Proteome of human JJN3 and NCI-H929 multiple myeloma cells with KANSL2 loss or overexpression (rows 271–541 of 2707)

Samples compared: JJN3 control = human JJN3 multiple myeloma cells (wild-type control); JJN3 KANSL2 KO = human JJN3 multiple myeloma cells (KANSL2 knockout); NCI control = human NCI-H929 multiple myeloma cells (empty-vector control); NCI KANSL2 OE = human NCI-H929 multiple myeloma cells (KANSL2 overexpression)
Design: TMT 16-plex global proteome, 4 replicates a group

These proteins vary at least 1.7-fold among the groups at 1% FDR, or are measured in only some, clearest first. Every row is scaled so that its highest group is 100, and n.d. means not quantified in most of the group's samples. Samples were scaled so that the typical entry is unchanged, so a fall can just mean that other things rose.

| gene | accession | protein name | JJN3 control | JJN3 KANSL2 KO | NCI control | NCI KANSL2 OE |
| --- | --- | --- | --- | --- | --- | --- |
| S100A13 | Q99584 | Protein S100-A13 | 100 | 92 | 22 | 21 |
| DDX43 | Q9NXZ2 | Probable ATP-dependent RNA helicase DDX43 | 100 | 86 | 22 | 21 |
| CDS1 | Q92903 | Phosphatidate cytidylyltransferase 1 | 22 | 18 | 95 | 100 |
| SV2A | Q7L0J3 | Synaptic vesicle glycoprotein 2A | 100 | 67 | 23 | 20 |
| SSX1 | Q16384 | Protein SSX1 | 23 | 24 | 96 | 100 |
| SLC37A1 | P57057 | Glucose-6-phosphate exchanger SLC37A1 | 18 | 18 | 100 | 100 |
| DMD | P11532 | Dystrophin | 75 | 100 | 25 | 24 |
| TMEM168 | Q9H0V1 | Transmembrane protein 168 | 25 | 23 | 99 | 100 |
| GNG12 | Q9UBI6 | Guanine nucleotide-binding protein G(I)/G(S)/G(O) subunit gamma-12 | 100 | 92 | 21 | 20 |
| BMP7 | P18075 | Bone morphogenetic protein 7 | 61 | 100 | 19 | 19 |
| ALDH2 | P05091 | Aldehyde dehydrogenase, mitochondrial | 18 | 19 | 100 | 96 |
| ELOVL4 | Q9GZR5 | Very long chain fatty acid elongase 4 | 18 | 20 | 85 | 100 |
| MX2 | P20592 | Interferon-induced GTP-binding protein Mx2 | 19 | 19 | 100 | 78 |
| SPTBN2 | O15020 | Spectrin beta chain, non-erythrocytic 2 | 100 | 84 | 26 | 25 |
| ARHGAP6 | O43182 | Rho GTPase-activating protein 6 | 86 | 100 | 22 | 22 |
| PXDN | Q92626 | Peroxidasin homolog | 22 | 22 | 95 | 100 |
| PTPN22 | Q9Y2R2 | Tyrosine-protein phosphatase non-receptor type 22 | 100 | 94 | 25 | 25 |
| ACADM | P11310 | Medium-chain specific acyl-CoA dehydrogenase, mitochondrial | 27 | 25 | 100 | 97 |
| Q9UF83 | Q9UF83 | Uncharacterized protein DKFZp434B061 | 99 | 100 | 22 | 18 |
| CD40 | P25942 | Tumor necrosis factor receptor superfamily member 5 | 10 | 10 | 100 | 54 |
| ADD2 | P35612 | Beta-adducin | 25 | 26 | 100 | 98 |
| ADGRL2 | O95490 | Adhesion G protein-coupled receptor L2 | 18 | 19 | 98 | 100 |
| ST8SIA2 | Q92186 | Alpha-2,8-sialyltransferase 8B | 65 | 100 | 19 | 24 |
| KIAA1217 | Q5T5P2 | Sickle tail protein homolog | 26 | 29 | 100 | 92 |
| SLC5A3 | P53794 | Sodium/myo-inositol cotransporter | 72 | 100 | 23 | 24 |
| TPGS2 | Q68CL5 | Tubulin polyglutamylase complex subunit 2 | 68 | 100 | 15 | 15 |
| SHTN1 | A0MZ66 | Shootin-1 | 24 | 25 | 96 | 100 |
| LY9 | Q9HBG7 | T-lymphocyte surface antigen Ly-9 | 23 | 22 | 100 | 67 |
| EPHA3 | P29320 | Ephrin type-A receptor 3 | 97 | 100 | 25 | 25 |
| NFIA | Q12857 | Nuclear factor 1 A-type | 23 | 23 | 95 | 100 |
| FAM117A | Q9C073 | Protein FAM117A | 77 | 100 | 24 | 22 |
| FBN1 | P35555 | Fibrillin-1 | 83 | 100 | 18 | 18 |
| EIF2AK3 | Q9NZJ5 | Eukaryotic translation initiation factor 2-alpha kinase 3 | 25 | 27 | 93 | 100 |
| EPCAM | P16422 | Epithelial cell adhesion molecule | 56 | 100 | 11 | 12 |
| CRYBG1 | Q9Y4K1 | Beta/gamma crystallin domain-containing protein 1 | 89 | 100 | 27 | 25 |
| AGMAT | Q9BSE5 | Guanidino acid hydrolase, mitochondrial | 100 | 100 | 22 | 21 |
| FBXO2 | Q9UK22 | F-box only protein 2 | 22 | 18 | 100 | 100 |
| AMACR | Q9UHK6 | Alpha-methylacyl-CoA racemase | 21 | 22 | 100 | 82 |
| VSIR | Q9H7M9 | V-type immunoglobulin domain-containing suppressor of T-cell activation | 17 | 18 | 91 | 100 |
| ALDH1L2 | Q3SY69 | Mitochondrial 10-formyltetrahydrofolate dehydrogenase | 24 | 25 | 100 | 96 |
| NCKAP5 | O14513 | Nck-associated protein 5 | 68 | 100 | 22 | 20 |
| LACC1 | Q8IV20 | Purine nucleoside phosphorylase LACC1 | 78 | 100 | 23 | 25 |
| ZNF275 | Q9NSD4 | Zinc finger protein 275 | 21 | 24 | 89 | 100 |
| CECR2 | Q9BXF3 | Chromatin remodeling regulator CECR2 | 100 | 89 | 28 | 25 |
| REEP6 | Q96HR9 | Receptor expression-enhancing protein 6 | 27 | 23 | 100 | 94 |
| CTTN | Q14247 | Src substrate cortactin | 27 | 25 | 100 | 99 |
| MARCKS | P29966 | Myristoylated alanine-rich C-kinase substrate | 24 | 29 | 100 | 78 |
| UGT8 | Q16880 | 2-hydroxyacylsphingosine 1-beta-galactosyltransferase | 90 | 100 | 20 | 28 |
| RBM47 | A0AV96 | RNA-binding protein 47 | 25 | 26 | 86 | 100 |
| ALCAM | Q13740 | CD166 antigen | 61 | 100 | 27 | 25 |
| CTAG2 | O75638 | Cancer/testis antigen 2 | 26 | 24 | 98 | 100 |
| MYO10 | Q9HD67 | Unconventional myosin-X | 11 | 12 | 78 | 100 |
| WNT10A | Q9GZT5 | Protein Wnt-10a | 100 | 57 | 24 | 22 |
| MT1E | P04732 | Metallothionein-1E | 50 | 18 | 79 | 100 |
| GOT1 | P17174 | Aspartate aminotransferase, cytoplasmic | 25 | 27 | 92 | 100 |
| EVL | Q9UI08 | Ena/VASP-like protein | 99 | 100 | 34 | 25 |
| EPB41L3 | Q9Y2J2 | Band 4.1-like protein 3 | 24 | 27 | 100 | 87 |
| MAGEA4 | P43358 | Melanoma-associated antigen 4 | 18 | 17 | 92 | 100 |
| S100A4 | P26447 | Protein S100-A4 | 20 | 20 | 100 | 85 |
| IGF1 | P05019 | Insulin-like growth factor 1 | 93 | 100 | 21 | 21 |
| QNG1 | Q5T6V5 | Queuosine 5'-phosphate N-glycosylase/hydrolase | 100 | 79 | 26 | 24 |
| SEPTIN3 | Q9UH03 | Neuronal-specific septin-3 | 24 | 26 | 95 | 100 |
| CGREF1 | Q99674 | Cell growth regulator with EF hand domain protein 1 | 86 | 100 | 27 | 23 |
| BCR | P11274 | Breakpoint cluster region protein | 100 | 97 | 26 | 26 |
| TNFRSF10A | O00220 | Tumor necrosis factor receptor superfamily member 10A | 21 | 24 | 100 | 87 |
| RASSF2 | P50749 | Ras association domain-containing protein 2 | 100 | 95 | 27 | 27 |
| ITM2B | Q9Y287 | Integral membrane protein 2B | 54 | 100 | 20 | 20 |
| LRIG1 | Q96JA1 | Leucine-rich repeats and immunoglobulin-like domains protein 1 | 70 | 100 | 25 | 25 |
| TNFRSF1B | P20333 | Tumor necrosis factor receptor superfamily member 1B | 57 | 100 | 23 | 24 |
| VGLL4 | Q14135 | Transcription cofactor vestigial-like protein 4 | 88 | 100 | 27 | 25 |
| CTSV | O60911 | Cathepsin L2 | 22 | 20 | 72 | 100 |
| CCDC102A | Q96A19 | Coiled-coil domain-containing protein 102A | 85 | 100 | 25 | 22 |
| NSD2 | O96028 | Histone-lysine N-methyltransferase NSD2 | 29 | 28 | 100 | 96 |
| ENAH | Q8N8S7 | Protein enabled homolog | 29 | 26 | 93 | 100 |
| CPPED1 | Q9BRF8 | Serine/threonine-protein phosphatase CPPED1 | 25 | 27 | 100 | 83 |
| E2F5 | Q15329 | Transcription factor E2F5 | 100 | 91 | 26 | 22 |
| SLC29A1 | Q99808 | Equilibrative nucleoside transporter 1 | 88 | 100 | 25 | 30 |
| NBEA | Q8NFP9 | Neurobeachin | 27 | 28 | 100 | 95 |
| SYBU | Q9NX95 | Syntabulin | 93 | 100 | 25 | 24 |
| SLC25A53 | Q5H9E4 | Solute carrier family 25 member 53 | 100 | 96 | 24 | 23 |
| IMPDH2 | P12268 | Inosine-5'-monophosphate dehydrogenase 2 | 89 | 100 | 26 | 32 |
| GBP2 | P32456 | Guanylate-binding protein 2 | 100 | 98 | 25 | 26 |
| FAM114A1 | Q8IWE2 | Protein NOXP20 | 22 | 24 | 100 | 92 |
| CALML4 | Q96GE6 | Calmodulin-like protein 4 | 12 | 12 | 100 | 91 |
| MAGED1 | Q9Y5V3 | Melanoma-associated antigen D1 | 29 | 27 | 100 | 93 |
| CD38 | P28907 | ADP-ribosyl cyclase/cyclic ADP-ribose hydrolase 1 | 24 | 32 | 100 | 82 |
| CLU | P10909 | Clusterin | 25 | 17 | 97 | 100 |
| TTF2 | Q9UNY4 | Transcription termination factor 2 | 99 | 100 | 29 | 29 |
| BATF | Q16520 | Basic leucine zipper transcriptional factor ATF-like | 66 | 100 | 25 | 21 |
| KANSL2 | Q9H9L4 | KAT8 regulatory NSL complex subunit 2 | 40 | 21 | 29 | 100 |
| GFUS | Q13630 | GDP-L-fucose synthase | 82 | 100 | 28 | 28 |
| MYOC | Q99972 | Myocilin | 100 | 47 | 19 | 20 |
| RIDA | P52758 | 2-iminobutanoate/2-iminopropanoate deaminase | 100 | 82 | 28 | 28 |
| SLC4A4 | Q9Y6R1 | Electrogenic sodium bicarbonate cotransporter 1 | 100 | 87 | 25 | 23 |
| DCTPP1 | Q9H773 | dCTP pyrophosphatase 1 | 79 | 100 | 20 | 20 |
| CASP4 | P49662 | Caspase-4 | 100 | 67 | 30 | 28 |
| PRDX1 | Q06830 | Peroxiredoxin-1 | 82 | 100 | 28 | 32 |
| RHOQ | P17081 | Rho-related GTP-binding protein RhoQ | 20 | 18 | 100 | 93 |
| NEU3 | Q9UQ49 | Sialidase-3 | 100 | 80 | 28 | 26 |
| ZSCAN18 | Q8TBC5 | Zinc finger and SCAN domain-containing protein 18 | 23 | 19 | 100 | 66 |
| LRRC41 | Q15345 | Leucine-rich repeat-containing protein 41 | 97 | 100 | 30 | 28 |
| RAPH1 | Q70E73 | Ras-associated and pleckstrin homology domains-containing protein 1 | 27 | 31 | 95 | 100 |
| DEK | P35659 | Protein DEK | 100 | 89 | 30 | 29 |
| AK4 | P27144 | Adenylate kinase 4, mitochondrial | 100 | 89 | 28 | 25 |
| LPCAT2 | Q7L5N7 | Lysophosphatidylcholine acyltransferase 2 | 24 | 22 | 100 | 99 |
| TSEN15 | Q8WW01 | tRNA-splicing endonuclease subunit Sen15 | 100 | 86 | 28 | 26 |
| RASAL2 | Q9UJF2 | Ras GTPase-activating protein nGAP | 25 | 26 | 92 | 100 |
| ARHGAP25 | P42331 | Rho GTPase-activating protein 25 | 30 | 26 | 100 | 76 |
| RAB6B | Q9NRW1 | Ras-related protein Rab-6B | 26 | 27 | 96 | 100 |
| RGS3 | P49796 | Regulator of G-protein signaling 3 | 83 | 100 | 27 | 24 |
| CLEC7A | Q9BXN2 | C-type lectin domain family 7 member A | 92 | 100 | 21 | 20 |
| MAF | O75444 | Transcription factor Maf | 78 | 100 | 24 | 26 |
| PRKCA | P17252 | Protein kinase C alpha type | 98 | 100 | 29 | 28 |
| PIMREG | Q9BSJ6 | Protein PIMREG | 26 | 28 | 88 | 100 |
| PPP4R3C | Q6ZMV5 | Protein PPP4R3C | 26 | 26 | 98 | 100 |
| PPM1H | Q9ULR3 | Protein phosphatase 1H | 88 | 100 | 29 | 29 |
| SLAMF7 | Q9NQ25 | SLAM family member 7 | 24 | 28 | 100 | 94 |
| SELENOM | Q8WWX9 | Selenoprotein M | 26 | 26 | 91 | 100 |
| FGD3 | Q5JSP0 | FYVE, RhoGEF and PH domain-containing protein 3 | 83 | 100 | 32 | 29 |
| DNAJC6 | O75061 | Auxilin | 25 | 30 | 100 | 95 |
| N4BP1 | O75113 | NEDD4-binding protein 1 | 92 | 100 | 32 | 27 |
| FASN | P49327 | Fatty acid synthase | 94 | 100 | 29 | 31 |
| MCC | P23508 | Colorectal mutant cancer protein | 29 | 34 | 100 | 95 |
| MYEF2 | Q9P2K5 | Myelin expression factor 2 | 25 | 24 | 100 | 86 |
| ACSL3 | O95573 | Fatty acid CoA ligase Acsl3 | 30 | 33 | 98 | 100 |
| RAB42 | Q8N4Z0 | Ras-related protein Rab-42 | 79 | 100 | 21 | 21 |
| MAGEB17 | A8MXT2 | Melanoma-associated antigen B17 | 11 | 15 | 100 | 81 |
| TJP1 | Q07157 | Tight junction protein 1 | 28 | 29 | 100 | 95 |
| HSPB1 | P04792 | Heat shock protein beta-1 | 25 | 25 | 89 | 100 |
| TRIO | O75962 | Triple functional domain protein | 96 | 100 | 28 | 25 |
| MAP2 | P11137 | Microtubule-associated protein 2 | 100 | 100 | 19 | 16 |
| TAPBPL | Q9BX59 | Tapasin-related protein | 100 | 76 | 28 | 28 |
| CTBS | Q01459 | Di-N-acetylchitobiase | 100 | 91 | 27 | 26 |
| TPT1 | P13693 | Translationally-controlled tumor protein | 77 | 100 | 22 | 20 |
| RMDN2 | Q96LZ7 | Regulator of microtubule dynamics protein 2 | 26 | 24 | 100 | 96 |
| MTCL1 | Q9Y4B5 | Microtubule cross-linking factor 1 | 98 | 100 | 30 | 29 |
| RUNX3 | Q13761 | Runt-related transcription factor 3 | 77 | 100 | 30 | 27 |
| PKIG | Q9Y2B9 | cAMP-dependent protein kinase inhibitor gamma | 23 | 21 | 100 | 95 |
| KSR1 | Q8IVT5 | Kinase suppressor of Ras 1 | 85 | 100 | 26 | 26 |
| OAT | P04181 | Ornithine aminotransferase, mitochondrial | 26 | 28 | 98 | 100 |
| NCF1/NCF1C/NCF1B | P14598 | Neutrophil cytosol factor 1 | 24 | 23 | 100 | 91 |
| ABCD1 | P33897 | ATP-binding cassette sub-family D member 1 | 25 | 29 | 100 | 90 |
| ITGB8 | P26012 | Integrin beta-8 | 60 | 100 | 23 | 25 |
| CD99 | P14209 | CD99 antigen | 21 | 23 | 100 | 96 |
| ITGA8 | P53708 | Integrin alpha-8 | 25 | 28 | 78 | 100 |
| DHRS2 | Q13268 | Dehydrogenase/reductase SDR family member 2, mitochondrial | 22 | 23 | 61 | 100 |
| GPAT2 | Q6NUI2 | Glycerol-3-phosphate acyltransferase 2, mitochondrial | 100 | 98 | 19 | 22 |
| KCTD3 | Q9Y597 | BTB/POZ domain-containing protein KCTD3 | 28 | 26 | 81 | 100 |
| JMJD8 | Q96S16 | JmjC domain-containing protein 8 | 88 | 100 | 27 | 25 |
| DAB2 | P98082 | Disabled homolog 2 | 100 | 95 | 26 | 26 |
| NEO1 | Q92859 | Neogenin | 31 | 26 | 100 | 86 |
| CHDH | Q8NE62 | Choline dehydrogenase, mitochondrial | 100 | 100 | 29 | 30 |
| DOCK6 | Q96HP0 | Dedicator of cytokinesis protein 6 | 32 | 28 | 100 | 92 |
| SAMD9 | Q5K651 | Sterile alpha motif domain-containing protein 9 | 39 | 31 | 99 | 100 |
| ZNF227 | Q86WZ6 | Zinc finger protein 227 | 100 | 94 | 26 | 27 |
| SEMA3C | Q99985 | Semaphorin-3C | 26 | 28 | 100 | 98 |
| SLITRK4 | Q8IW52 | SLIT and NTRK-like protein 4 | 81 | 100 | 30 | 26 |
| MSRB2 | Q9Y3D2 | Methionine-R-sulfoxide reductase B2, mitochondrial | 29 | 25 | 100 | 92 |
| GLUL | P15104 | Glutamine synthetase | 70 | 100 | 23 | 23 |
| RGS12 | O14924 | Regulator of G-protein signaling 12 | 32 | 16 | 100 | 97 |
| IGF2R | P11717 | Cation-independent mannose-6-phosphate receptor | 29 | 29 | 100 | 97 |
| NFATC1 | O95644 | Nuclear factor of activated T-cells, cytoplasmic 1 | 100 | 92 | 27 | 22 |
| IFI16 | Q16666 | Gamma-interferon-inducible protein 16 | 34 | 31 | 100 | 95 |
| EPB41L1 | Q9H4G0 | Band 4.1-like protein 1 | 99 | 100 | 39 | 30 |
| GOT2 | P00505 | Aspartate aminotransferase, mitochondrial | 100 | 84 | 29 | 29 |
| MYC | P01106 | Myc proto-oncogene protein | 81 | 100 | 29 | 26 |
| STING1 | Q86WV6 | Stimulator of interferon genes protein | 27 | 28 | 100 | 95 |
| GPC1 | P35052 | Glypican-1 | 26 | 25 | 100 | 89 |
| CROT | Q9UKG9 | Peroxisomal carnitine O-octanoyltransferase | 37 | 27 | 100 | 93 |
| SYNM | O15061 | Synemin | 84 | 100 | 32 | 30 |
| IRS1 | P35568 | Insulin receptor substrate 1 | 33 | 29 | 96 | 100 |
| SURF2 | Q15527 | Surfeit locus protein 2 | 75 | 100 | 28 | 30 |
| ITGA3 | P26006 | Integrin alpha-3 | 23 | 25 | 100 | 85 |
| SLC4A7 | Q9Y6M7 | Sodium bicarbonate cotransporter 3 | 92 | 100 | 30 | 30 |
| TBC1D4 | O60343 | TBC1 domain family member 4 | 96 | 100 | 32 | 32 |
| ALDH4A1 | P30038 | Delta-1-pyrroline-5-carboxylate dehydrogenase, mitochondrial | 35 | 32 | 97 | 100 |
| PCSK1N | Q9UHG2 | ProSAAS | 82 | 100 | 26 | 26 |
| OSBP2 | Q969R2 | Oxysterol-binding protein 2 | 85 | 100 | 34 | 29 |
| CAMK4 | Q16566 | Calcium/calmodulin-dependent protein kinase type IV | 100 | 88 | 25 | 25 |
| FAM120C | Q9NX05 | Constitutive coactivator of PPAR-gamma-like protein 2 | 31 | 30 | 100 | 94 |
| CHRAC1 | Q9NRG0 | Chromatin accessibility complex protein 1 | 100 | 98 | 28 | 28 |
| SPATA20 | Q8TB22 | Spermatogenesis-associated protein 20 | 30 | 27 | 100 | 95 |
| FNDC3B | Q53EP0 | Fibronectin type III domain-containing protein 3B | 32 | 35 | 93 | 100 |
| ARL8A | Q96BM9 | ADP-ribosylation factor-like protein 8A | 30 | 30 | 90 | 100 |
| ATP1A3 | P13637 | Sodium/potassium-transporting ATPase subunit alpha-3 | 27 | 27 | 77 | 100 |
| AGL | P35573 | Glycogen debranching enzyme | 100 | 77 | 32 | 32 |
| PDK1 | Q15118 | [Pyruvate dehydrogenase (acetyl-transferring)] kinase isozyme 1, mitochondrial | 34 | 30 | 100 | 97 |
| ZNF267 | Q14586 | Zinc finger protein 267 | 76 | 100 | 28 | 28 |
| GLDC | P23378 | Glycine dehydrogenase (decarboxylating), mitochondrial | 31 | 33 | 100 | 97 |
| MAGEC1 | O60732 | Melanoma-associated antigen C1 | 25 | 35 | 100 | 100 |
| ZNF813/ZNF765 | Q6ZN06 | Zinc finger protein 813 | 99 | 100 | 26 | 29 |
| DHCR7 | Q9UBM7 | 7-dehydrocholesterol reductase | 83 | 100 | 27 | 31 |
| LTBP4 | Q8N2S1 | Latent-transforming growth factor beta-binding protein 4 | 100 | 69 | 23 | 22 |
| TMEM131L | A2VDJ0 | Transmembrane protein 131-like | 90 | 100 | 28 | 27 |
| PKP2 | Q99959 | Plakophilin-2 | 80 | 100 | 31 | 33 |
| SCML2 | Q9UQR0 | Sex comb on midleg-like protein 2 | 32 | 34 | 92 | 100 |
| CTSB | P07858 | Cathepsin B | 24 | 29 | 100 | 91 |
| SLC16A7 | O60669 | Monocarboxylate transporter 2 | 31 | 29 | 100 | 86 |
| MROH1 | Q8NDA8 | Maestro heat-like repeat-containing protein family member 1 | 91 | 100 | 33 | 30 |
| BIN2 | Q9UBW5 | Bridging integrator 2 | 22 | 25 | 100 | 78 |
| ZNF579 | Q8NAF0 | Zinc finger protein 579 | 100 | 94 | 30 | 29 |
| MECP2 | P51608 | Methyl-CpG-binding protein 2 | 30 | 34 | 100 | 88 |
| NFKBIE | O00221 | NF-kappa-B inhibitor epsilon | 100 | 97 | 30 | 27 |
| IL10RB | Q08334 | Interleukin-10 receptor subunit beta | 100 | 82 | 32 | 29 |
| RRAGD | Q9NQL2 | Ras-related GTP-binding protein D | 24 | 29 | 99 | 100 |
| STBD1 | O95210 | Starch-binding domain-containing protein 1 | 31 | 36 | 100 | 92 |
| TRPS1 | Q9UHF7 | Zinc finger transcription factor Trps1 | 97 | 100 | 31 | 27 |
| KHDRBS3 | O75525 | KH domain-containing, RNA-binding, signal transduction-associated protein 3 | 77 | 100 | 32 | 30 |
| HOOK1 | Q9UJC3 | Protein Hook homolog 1 | 29 | 32 | 100 | 98 |
| IRF2BPL | Q9H1B7 | Probable E3 ubiquitin-protein ligase IRF2BPL | 97 | 100 | 33 | 33 |
| HSD17B11 | Q8NBQ5 | Estradiol 17-beta-dehydrogenase 11 | 32 | 37 | 87 | 100 |
| TMEM179B | Q7Z7N9 | Transmembrane protein 179B | 85 | 100 | 30 | 32 |
| B4GALT3 | O60512 | Beta-1,4-galactosyltransferase 3 | 30 | 34 | 99 | 100 |
| ARPIN/AP3S2 | Q7Z6K5 | Arpin | 26 | 24 | 84 | 100 |
| VLDLR | P98155 | Very low-density lipoprotein receptor | 28 | 29 | 100 | 87 |
| CDKN2D | P55273 | Cyclin-dependent kinase 4 inhibitor D | 27 | 29 | 93 | 100 |
| NPL | Q9BXD5 | N-acetylneuraminate lyase | 83 | 100 | 28 | 25 |
| GALK2 | Q01415 | N-acetylgalactosamine kinase | 98 | 100 | 35 | 33 |
| FNBP1 | Q96RU3 | Formin-binding protein 1 | 80 | 100 | 32 | 29 |
| HIVEP3 | Q5T1R4 | Transcription factor HIVEP3 | 91 | 100 | 34 | 26 |
| SULT1A1 | P50225 | Sulfotransferase 1A1 | 27 | 28 | 100 | 92 |
| BLVRA | P53004 | Biliverdin reductase A | 31 | 32 | 100 | 91 |
| PLPBP | O94903 | Pyridoxal phosphate homeostasis protein | 100 | 98 | 34 | 32 |
| POMP | Q9Y244 | Proteasome maturation protein | 63 | 100 | 28 | 35 |
| HLA-A | P04439 | HLA class I histocompatibility antigen, A alpha chain | 90 | 100 | 28 | 25 |
| GLIS1 | Q8NBF1 | Zinc finger protein GLIS1 | 85 | 100 | 31 | 31 |
| ABAT | P80404 | 4-aminobutyrate aminotransferase, mitochondrial | 29 | 30 | 100 | 100 |
| PDLIM1 | O00151 | PDZ and LIM domain protein 1 | 89 | 100 | 30 | 32 |
| MSRB3 | Q8IXL7 | Methionine-R-sulfoxide reductase B3 | 27 | 30 | 100 | 94 |
| VASP | P50552 | Vasodilator-stimulated phosphoprotein | 85 | 100 | 21 | 16 |
| ANXA1 | P04083 | Annexin A1 | 30 | 32 | 100 | 92 |
| ME2 | P23368 | NAD-dependent malic enzyme, mitochondrial | 31 | 32 | 100 | 88 |
| AGRN | O00468 | Agrin | 100 | 71 | 33 | 30 |
| PAGE5 | Q96GU1 | P antigen family member 5 | 29 | 36 | 100 | 83 |
| SLC2A5 | P22732 | Solute carrier family 2, facilitated glucose transporter member 5 | 26 | 27 | 100 | 98 |
| GNG7 | O60262 | Guanine nucleotide-binding protein G(I)/G(S)/G(O) subunit gamma-7 | 30 | 28 | 100 | 77 |
| GPC4 | O75487 | Glypican-4 | 25 | 27 | 100 | 88 |
| HELZ2 | Q9BYK8 | 3'-5' exoribonuclease HELZ2 | 30 | 30 | 75 | 100 |
| GMPR | P36959 | GMP reductase 1 | 27 | 25 | 100 | 83 |
| CDON | Q4KMG0 | Cell adhesion molecule-related/down-regulated by oncogenes | 86 | 100 | 31 | 29 |
| EBP | Q15125 | 3-beta-hydroxysteroid-Delta(8),Delta(7)-isomerase | 77 | 100 | 26 | 29 |
| AGFG2 | O95081 | Arf-GAP domain and FG repeat-containing protein 2 | 39 | 27 | 98 | 100 |
| PLEKHA2 | Q9HB19 | Pleckstrin homology domain-containing family A member 2 | 100 | 80 | 39 | 29 |
| EPB41L2 | O43491 | Band 4.1-like protein 2 | 100 | 99 | 35 | 32 |
| CCR1 | P32246 | C-C chemokine receptor type 1 | 29 | 38 | 100 | 97 |
| PAIP2B | Q9ULR5 | Polyadenylate-binding protein-interacting protein 2B | 25 | 26 | 100 | 98 |
| GCAT | O75600 | 2-amino-3-ketobutyrate coenzyme A ligase, mitochondrial | 100 | 82 | 32 | 29 |
| SLC25A42 | Q86VD7 | Mitochondrial coenzyme A transporter SLC25A42 | 31 | 30 | 94 | 100 |
| RTN4RL2 | Q86UN3 | Reticulon-4 receptor-like 2 | 77 | 100 | 30 | 30 |
| PRKD2 | Q9BZL6 | Serine/threonine-protein kinase D2 | 31 | 30 | 98 | 100 |
| GPRASP2 | Q96D09 | G-protein coupled receptor-associated sorting protein 2 | 30 | 36 | 100 | 86 |
| FDXR | P22570 | NADPH:adrenodoxin oxidoreductase, mitochondrial | 40 | 30 | 98 | 100 |
| AHNAK | Q09666 | Neuroblast differentiation-associated protein AHNAK | 58 | 100 | 33 | 30 |
| CNTN1 | Q12860 | Contactin-1 | 100 | 49 | 31 | 28 |
| TNS1 | Q9HBL0 | Tensin-1 | 41 | 26 | 100 | 95 |
| SLC7A6OS | Q96CW6 | Probable RNA polymerase II nuclear localization protein SLC7A6OS | 91 | 100 | 31 | 32 |
| CKMT1A | P12532 | Creatine kinase U-type, mitochondrial | 16 | 16 | 64 | 100 |
| MSMO1 | Q15800 | Methylsterol monooxygenase 1 | 88 | 100 | 22 | 25 |
| ARL6IP5 | O75915 | PRA1 family protein 3 | 83 | 100 | 37 | 33 |
| SMPDL3B | Q92485 | Acid sphingomyelinase-like phosphodiesterase 3b | 100 | 52 | 24 | 22 |
| ZNF544 | Q6NX49 | Zinc finger protein 544 | 94 | 100 | 27 | 23 |
| GRB2 | P62993 | Growth factor receptor-bound protein 2 | 83 | 100 | 29 | 33 |
| IPO5 | O00410 | Importin-5 | 89 | 100 | 34 | 34 |
| FMN1 | Q68DA7 | Formin-1 | 100 | 82 | 27 | 29 |
| STXBP1 | P61764 | Syntaxin-binding protein 1 | 31 | 33 | 100 | 100 |
| ANKRD27 | Q96NW4 | Ankyrin repeat domain-containing protein 27 | 96 | 100 | 30 | 31 |
| ACADSB | P45954 | Short/branched chain specific acyl-CoA dehydrogenase, mitochondrial | 40 | 31 | 100 | 97 |
| PDLIM2 | Q96JY6 | PDZ and LIM domain protein 2 | 100 | 53 | 28 | 28 |
| SEPTIN9 | Q9UHD8 | Septin-9 | 84 | 100 | 36 | 33 |
| CDC42BPA | Q5VT25 | Serine/threonine-protein kinase MRCK alpha | 100 | 99 | 37 | 34 |
| HAGH | Q16775 | Hydroxyacylglutathione hydrolase, mitochondrial | 30 | 32 | 100 | 92 |